== Sphingoid long-chain bases in human Huh7 hepatoma cells supplied with different saturated, branched, cis and trans fatty acids ==

Human Huh7 hepatoma cells were given one of eight BSA-conjugated fatty acids for 48 hours. These were palmitate, stearate, heptadecanoate, the branched iso-C16:0, iso-C17:0 and anteiso-C17:0, and oleate or its trans isomer elaidate. Serine palmitoyltransferase builds the sphingoid backbone by condensing serine with a fatty acyl-CoA, so the resulting long-chain base carries two more carbons than the fatty acid used. Complex sphingolipids were hydrolysed to release these bases for measurement; positional, branched and cis/trans isomers of the same formula are combined here.

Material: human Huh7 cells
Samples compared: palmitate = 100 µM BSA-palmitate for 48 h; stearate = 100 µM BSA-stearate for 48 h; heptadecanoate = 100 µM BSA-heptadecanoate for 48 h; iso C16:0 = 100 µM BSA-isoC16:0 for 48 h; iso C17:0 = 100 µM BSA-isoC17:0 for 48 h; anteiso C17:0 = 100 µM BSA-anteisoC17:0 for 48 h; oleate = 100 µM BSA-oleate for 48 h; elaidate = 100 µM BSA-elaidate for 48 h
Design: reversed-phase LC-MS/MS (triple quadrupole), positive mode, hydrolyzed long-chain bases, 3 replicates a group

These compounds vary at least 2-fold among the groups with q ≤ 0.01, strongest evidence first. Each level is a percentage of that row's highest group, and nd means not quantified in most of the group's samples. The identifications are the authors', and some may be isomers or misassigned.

name	palmitate	stearate	heptadecanoate	iso C16:0	iso C17:0	anteiso C17:0	oleate	elaidate
SPB 19:0	1	3	85	<1	88	100	2	2
SPB 19:1	2	3	51	<1	89	100	3	2
SPB 20:2	3	6	1	1	1	<1	5	100
SPB 20:0	10	100	7	3	5	4	10	11
SPB 20:1	19	100	12	5	8	7	24	23
SPB 18:0	92	100	50	51	33	16	71	73

C19 bases, both saturated and monounsaturated, are highest after the three C17 fatty acids (straight-chain, iso and anteiso). C20 bases peak after stearate, consistent with direct use of the supplied acyl chain by serine palmitoyltransferase. A doubly unsaturated C20 base is largely confined to elaidate-treated cells and is barely detected after oleate, which fits the trans isomer being taken up by the enzyme much more readily than the kinked cis form.